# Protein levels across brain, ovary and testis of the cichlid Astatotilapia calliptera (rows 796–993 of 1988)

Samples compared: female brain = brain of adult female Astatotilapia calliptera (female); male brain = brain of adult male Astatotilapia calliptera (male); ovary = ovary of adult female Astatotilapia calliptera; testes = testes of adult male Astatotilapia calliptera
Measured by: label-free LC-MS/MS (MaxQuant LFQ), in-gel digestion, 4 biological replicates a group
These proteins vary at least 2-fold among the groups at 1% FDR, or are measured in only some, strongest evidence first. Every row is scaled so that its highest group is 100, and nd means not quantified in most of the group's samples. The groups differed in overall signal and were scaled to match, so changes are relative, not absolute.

| Id | Protein | female brain | male brain | ovary | testes |
| --- | --- | --- | --- | --- | --- |
| tmem30ab | cell cycle control protein | 91 | 100 | nd | 27 |
| hyou1 | hypoxia up-regulated 1 | 35 | 27 | 100 | 99 |
| immt | inner membrane mitochondrial prote | 100 | 91 | 27 | 44 |
| ENSACLP00000028362.1 | cytochrome c oxidase subunit 5Ab | 100 | 66 | 19 | 21 |
| tmed7 | transmembrane emp24 domain-co | 33 | 30 | 35 | 100 |
| caprin1b | cell cycle associated prote | 24 | 25 | nd | 100 |
| coro1b | coronin-1B-like | 100 | 89 | nd | 30 |
| ENSACLP00000004417.1 |  | 19 | 18 | 100 | 81 |
| ric8b | RIC8 guanine nucleotide exchan | 90 | 100 | nd | 31 |
| ndufs7 | NADH:ubiquinone oxidoreducta | 96 | 100 | nd | 27 |
| pgk1 | phosphoglycerate kinase 1 | 94 | 100 | 54 | 26 |
| ENSACLP00000000805.1 | L-rhamnose-binding lectin SML-like | 18 | 58 | 100 | 60 |
| ENSACLP00000036246.1 | basement membrane-specific heparan sulfate prote | nd | nd | 100 | 28 |
| nucb2a | nucleobindin-2-like | 18 | 20 | 100 | 85 |
| dcn | decorin-like | nd | nd | 100 | 21 |
| dctn1a | dynactin subunit 1-like | 54 | 50 | 20 | 100 |
| tmem35 | transmembrane protein 35A | 100 | 90 | nd | 28 |
| cstf3 | cleavage stimulation factor sub | 14 | 16 | nd | 100 |
| ENSACLP00000016940.1 | cathepsin D-like | 22 | 22 | 100 | 59 |
| ENSACLP00000011721.1 | calponin-2-like | 29 | 33 | 100 | 87 |
| ndufa10 | NADH:ubiquinone oxidoreductase | 98 | 100 | 19 | 35 |
| etfb | electron transfer flavoprotein | 100 | 68 | 22 | 78 |
| fntb | protein farnesyltransferase sub | 28 | 42 | 19 | 100 |
| fetub | histidine-rich glycoprotein-lik | 26 | 47 | 100 | 49 |
| ndufa2 | NADH:ubiquinone oxidoreductas | 100 | 69 | 22 | 34 |
| tpi1b | triosephosphate isomerase B | 97 | 100 | 94 | 32 |
| rpl32 | ribosomal protein L32 | 13 | 32 | 100 | 97 |
| pak2a | serine/threonine-protein kina | 21 | 20 | 73 | 100 |
| amt | aminomethyltransferase | 20 | 29 | 57 | 100 |
| serpind1 | serpin family D member 1 | 20 | 27 | 100 | 35 |
| fkbp2 | FKBP prolyl isomerase 2 | 35 | 27 | 69 | 100 |
| psmd11b | 26S proteasome non-ATPase regul | 33 | 37 | 67 | 100 |
| ENSACLP00000012097.1 | ubiquitin-like protein 4A | 41 | 42 | 21 | 100 |
| napab | alpha-soluble NSF attachment pr | 40 | 36 | 32 | 100 |
| nudt14 | nudix hydrolase 14 | 97 | 100 | nd | 30 |
| hip1 | huntingtin interacting protein | 100 | 81 | 73 | 21 |
| rtcb | RNA 2,3-cyclic phosphate and | 25 | 22 | 100 | 85 |
| map2k2a | dual specificity mitogen-act | 100 | 91 | nd | 24 |
| rpl12 | ribosomal protein L12 | 22 | 30 | 100 | 50 |
| atp5pb | ATP synthase peripheral stalk | 100 | 89 | 19 | 37 |
| qsox1 | sulfhydryl oxidase 1-like | 26 | 17 | 100 | 17 |
| tpk1 | thiamin pyrophosphokinase 1 | 19 | 28 | 64 | 100 |
| ahcy | adenosylhomocysteinase | 27 | 25 | 77 | 100 |
| ahsg2 | alpha-2-HS-glycoprotein-like | 69 | 75 | 100 | 26 |
| fscn1a | fascin actin-bundling protein | 89 | 95 | 100 | 24 |
| DYNLT3 | dynein light chain Tctex-typ | 76 | 100 | 48 | 18 |
| serbp1b | plasminogen activator inhibi | 100 | 93 | 15 | 50 |
| rps9 | ribosomal protein S9 | 18 | 26 | 100 | 83 |
| ERMP1 | endoplasmic reticulum metallop | 30 | 40 | nd | 100 |
| si:dkey-28b4.8 | sarcoplasmic/endoplas | 100 | 100 | 21 | 52 |
| chid1 | chitinase domain containing 1 | 29 | 30 | 68 | 100 |
| si:dkey-19b23.12 | si:dkey-19b23.12 | nd | nd | 100 | 12 |
| mcm4 | minichromosome maintenance com | 16 | nd | nd | 100 |
| ENSACLP00000004589.1 | synuclein gamma | 100 | 90 | nd | 14 |
| AHCYL2 | adenosylhomocysteinase like | 88 | 100 | nd | 27 |
| rpl24 | ribosomal protein L24 | 20 | 31 | 93 | 100 |
| ndufa9a | NADH:ubiquinone oxidoreducta | 77 | 100 | nd | 27 |
| dad1 | defender against cell death 1 | 29 | 24 | 70 | 100 |
| ppp6r3 | protein phosphatase 6 regulato | 29 | 43 | nd | 100 |
| uso1 | USO1 vesicle transport factor | 46 | 39 | 28 | 100 |
| txnrd3 | thioredoxin reductase 1, cyto | 22 | 21 | 36 | 100 |
| msto1 | misato mitochondrial distributio | 17 | nd | nd | 100 |
| ENSACLP00000007637.1 | actin, cytoplasmic | nd | 17 | 100 | 13 |
| ENSACLP00000005770.1 | dehydrogenase/reductase SDR family member 11-lik | 100 | 89 | 40 | 22 |
| ENSACLP00000022202.1 | nuclear transport factor 2-like | nd | 14 | 51 | 100 |
| YWHAE | 14-3-3 protein epsilon | 100 | 85 | 22 | 33 |
| ache | acetylcholinesterase | 100 | 77 | nd | 24 |
| ndufa5 | NADH:ubiquinone oxidoreductas | 100 | 77 | nd | 30 |
| gsk3ab | glycogen synthase kinase-3 al | 99 | 100 | nd | 30 |
| nup88 | nucleoporin 88 | 31 | 20 | nd | 100 |
| oxsr1b | serine/threonine-protein kinas | 100 | 92 | nd | 29 |
| zgc:85777 | probable acyl-CoA dehydrog | 33 | 27 | 16 | 100 |
| ENSACLP00000029381.1 |  | 13 | 18 | 100 | 35 |
| NDUFA13 | NADH:ubiquinone oxidoreducta | 100 | 89 | nd | 28 |
| ctsf | cathepsin L-like | 29 | 46 | 100 | 18 |
| dync1h1 | dynein cytoplasmic 1 heavy | 94 | 100 | 15 | 53 |
| atp1b1a | sodium/potassium-transporti | 100 | 75 | 25 | 30 |
| ybx1 | Y-box binding protein 1 | 27 | 15 | 28 | 100 |
| mff | mitochondrial fission factor | 37 | 29 | nd | 100 |
| si:ch211-117n7.7 | monoacylglycerol lipa | nd | 36 | 100 | 13 |
| ENSACLP00000021766.1 |  | 100 | 93 | nd | 13 |
| st13 | ST13 Hsp70 interacting protein | 42 | 42 | 18 | 100 |
| akr1a1b | aldo-keto reductase family | 28 | 27 | 48 | 100 |
| rps6ka3b | ribosomal protein S6 kinase | 100 | 88 | nd | 24 |
| EIF4G1 | eukaryotic translation initia | 13 | 23 | nd | 100 |
| hpcal4 | visinin-like protein 1 | 88 | 100 | nd | 20 |
| phb2a | prohibitin-2-like | 93 | 89 | 29 | 100 |
| pgm2l1 | phosphoglucomutase 2 like 1 | nd | 16 | nd | 100 |
| rps19 | 40S ribosomal protein S19 | 25 | 28 | 100 | 95 |
| zgc:152830 | putative aminopeptidase | 28 | 37 | 100 | 63 |
| gstr | glutathione S-transferase A-li | 51 | 32 | 14 | 100 |
| spcs2 | signal peptidase complex subunit 2 | 30 | 38 | 66 | 100 |
| cs | citrate synthase | 100 | 95 | 35 | 61 |
| ppm1j | protein phosphatase 1H-like | 43 | 100 | nd | nd |
| tspo | translocator protein | 21 | 32 | 100 | 43 |
| pcna | proliferating cell nuclear ant | nd | nd | 15 | 100 |
| ndufb5 | NADH:ubiquinone oxidoreductase su | 100 | 87 | nd | 29 |
| ago4 | protein argonaute-4 | 81 | 100 | 35 | 30 |
| ppid | peptidylprolyl isomerase D | 53 | 61 | 31 | 100 |
| adss2 | adenylosuccinate synthetase is | 51 | 50 | 100 | 29 |
| me2 | malic enzyme 2 | 30 | 30 | 62 | 100 |
| cyc1 | cytochrome c1, heme protein, mit | 100 | 70 | nd | 31 |
| acox3 | acyl-CoA oxidase 3, pristanoyl | 14 | 39 | 83 | 100 |
| hsc70 | heat shock cognate 71 kDa prot | 22 | 25 | nd | 100 |
| fh | fumarate hydratase | 100 | 89 | 22 | 45 |
| nup133 | nucleoporin 133 | nd | 16 | nd | 100 |
| stat1a | signal transducer and activat | 22 | 25 | nd | 100 |
| auh | AU RNA binding protein/enoyl-CoA | 100 | 82 | nd | 23 |
| eml2 | echinoderm microtubule-associate | 72 | 100 | 24 | 20 |
| lrrc20 | leucine rich repeat containin | 24 | nd | nd | 100 |
| cstf1 | cleavage stimulation factor su | 14 | nd | nd | 100 |
| atic | 5-aminoimidazole-4-carboxamide r | 28 | 27 | 100 | 64 |
| psma6a | proteasome subunit alpha typ | 31 | 32 | 79 | 100 |
| ipo9 | importin 9 | 16 | 24 | nd | 100 |
| sae1 | SUMO1 activating enzyme subunit | 36 | 29 | 53 | 100 |
| sqor | sulfide:quinone oxidoreductase, | 99 | 100 | 47 | 36 |
| c1qtnf5 | C1q and TNF related 5 | nd | nd | 100 | 14 |
| aldh9a1b | aldehyde dehydrogenase fam | 33 | 34 | 90 | 100 |
| ENSACLP00000039154.1 | emerin | 26 | 30 | 39 | 100 |
| sarnp | SAP domain containing ribonucle | 33 | 28 | 18 | 100 |
| ENSACLP00000022073.1 |  | 18 | 20 | 100 | 18 |
| atp5mea | ATP synthase membrane subunit | 100 | 72 | nd | 30 |
| ptges3a | prostaglandin E synthase 3 | 32 | 30 | 35 | 100 |
| csnk2b | casein kinase II subunit beta | 100 | 92 | nd | 26 |
| uqcrc2a | ubiquinol-cytochrome c reduc | 100 | 82 | 31 | 32 |
| fam114a2 | family with sequence simila | 30 | 35 | 29 | 100 |
| tars3 | threonine--tRNA ligase, cytopl | 85 | 100 | nd | 28 |
| ENSACLP00000018572.1 | capping actin protein of muscle Z-line subunit al | 91 | 100 | 59 | 26 |
| tsn | translin | 32 | 32 | 30 | 100 |
| NQO2 | N-ribosyldihydronicotinamide:quin | nd | nd | 100 | 11 |
| ENSACLP00000010167.1 | peptidyl-prolyl cis-trans isomerase FKBP1A-like | 86 | 100 | 32 | 21 |
| eps15 | epidermal growth factor receptor | 23 | 32 | 63 | 100 |
| ENSACLP00000013463.1 | pancreatic alpha-amylase-like | nd | 20 | 91 | 100 |
| eftud2 | elongation factor Tu GTP bindin | 64 | 62 | 24 | 100 |
| capza1b | F-actin-capping protein subu | 86 | 76 | 100 | 30 |
| ppib | peptidylprolyl isomerase B | 35 | 29 | 100 | 61 |
| lamb2l | laminin subunit beta-2-like | nd | nd | 100 | 19 |
| ENSACLP00000036645.1 |  | 81 | 100 | nd | 22 |
| swap70b | switch-associated protein 70 | 100 | 80 | nd | 27 |
| ENSACLP00000011544.1 |  | nd | 15 | nd | 100 |
| ppa1b | inorganic pyrophosphatase-lik | 28 | 29 | 100 | 52 |
| msra | methionine sulfoxide reductase | 100 | 97 | nd | 31 |
| tmed2 | transmembrane p24 trafficking p | 30 | 24 | 36 | 100 |
| akr1b1.2 | aldose reductase-like | 28 | 38 | 97 | 100 |
| itga5 | integrin alpha-5-like | nd | nd | 100 | 21 |
| psma6l | proteasome subunit alpha type | 18 | 23 | 92 | 100 |
| ndufc2 | NADH dehydrogenase | 100 | 70 | nd | 31 |
| hnrnpub | heterogeneous nuclear ribon | 100 | 97 | 19 | 43 |
| ndufab1b | NADH:ubiquinone oxidoreduct | 100 | 52 | 25 | 37 |
| sept8b | septin-8-A-like | 36 | 27 | nd | 100 |
| pdhb | pyruvate dehydrogenase E1 beta | 100 | 89 | 51 | 33 |
| actl6a | actin like 6A | 40 | 44 | 25 | 100 |
| lsm7 | LSM7 homolog, U6 small nuclear RNA | 23 | 17 | 100 | 86 |
| rpl36 | ribosomal protein L36 | 23 | 28 | 100 | 47 |
| uqcrq | cytochrome b-c1 complex subuni | 100 | 100 | nd | 34 |
| nccrp1 | NCCRP1, F-box associated domain | 22 | 20 | 100 | 30 |
| hdac10 | histone deacetylase 10 | nd | 30 | 78 | 100 |
| nutf2 | nuclear transport factor 2 | 33 | 41 | 58 | 100 |
| rhebl1 | Ras homolog, mTORC1 binding li | 38 | 33 | nd | 100 |
| ENSACLP00000010561.1 |  | 33 | 30 | 100 | 19 |
| zgc:153704 | lipocalin-like | 26 | 96 | 100 | 71 |
| slc25a24 | calcium-binding mitochondri | 93 | 100 | nd | 28 |
| ENSACLP00000007834.1 | tissue factor-like | 37 | 55 | 100 | 19 |
| s100u | translation initiation factor | nd | nd | 100 | 27 |
| cct4 | chaperonin containing TCP1 subu | 49 | 52 | 30 | 100 |
| tiprl | TOR signaling pathway regulator | 100 | 97 | nd | 30 |
| bsg | basigin | 97 | 100 | 58 | 34 |
| wasf1 | WASP family member 1 | 83 | 100 | nd | 26 |
| psmg2 | proteasome assembly chaperone | 27 | 30 | nd | 100 |
| MYG1 | chromosome 5 C12orf10 homolog | 29 | 24 | 30 | 100 |
| ENSACLP00000018275.1 |  | 27 | 24 | 68 | 100 |
| stt3a | STT3 oligosaccharyltransferase | 39 | 23 | 93 | 100 |
| rab5ab | ras-related protein Rab-5A-l | 100 | 73 | nd | 31 |
| arl3b | ADP-ribosylation factor-like pro | 66 | 61 | 25 | 100 |
| ENSACLP00000014707.1 | alcohol dehydrogenase class-3 | 31 | 34 | 39 | 100 |
| ENSACLP00000005455.1 | high mobility group protein B2-like | 100 | 81 | 23 | 36 |
| ENSACLP00000017245.1 |  | 100 | 67 | nd | 20 |
| hmox2b | heme oxygenase 2-like | 100 | 83 | nd | 27 |
| gipc1 | GIPC PDZ domain containing fam | 100 | 100 | 56 | 22 |
| atxn10 | ataxin 10 | 100 | 99 | nd | 22 |
| ENSACLP00000029112.1 |  | 74 | 100 | nd | 20 |
| smc3 | structural maintenance of chromo | 20 | 19 | nd | 100 |
| atp5f1c | ATP synthase F1 subunit gam | 100 | 86 | 30 | 51 |
| rmdn1 | regulator of microtubule dynamics | 100 | 80 | nd | 33 |
| ndufa6 | NADH:ubiquinone oxidoreductase | 100 | 68 | nd | 31 |
| sdf2l1 | stromal cell derived factor 2 | nd | nd | 18 | 100 |
| tspan36 | tetraspanin-36-like | nd | 16 | 100 | 42 |
| cox7a2l | cytochrome c oxidase subunit 7A | 100 | 65 | nd | 34 |
| kif5ba | kinesin-1 heavy chain | 100 | 96 | nd | 31 |
| agfg1a | arf-GAP domain and FG repeat- | 58 | 100 | nd | 27 |
| ndufs8a | NADH dehydrogenase | 94 | 100 | nd | 30 |
| eif4eb | eukaryotic translation initi | nd | 24 | nd | 100 |
| git1 |  | 90 | 100 | nd | 24 |
| ndufa12 | NADH:ubiquinone oxidoreduct | 100 | 100 | nd | 32 |
| arfip2a | arfaptin-2-like | 89 | 100 | nd | 27 |
| RAB9A | RAB9A, member RAS oncogene fa | 66 | 100 | nd | 31 |
| acot21 | acyl-coenzyme A thioesterase | 20 | nd | nd | 100 |
| ENSACLP00000041063.1 | apolipoprotein A-I-like | 17 | 29 | 100 | 37 |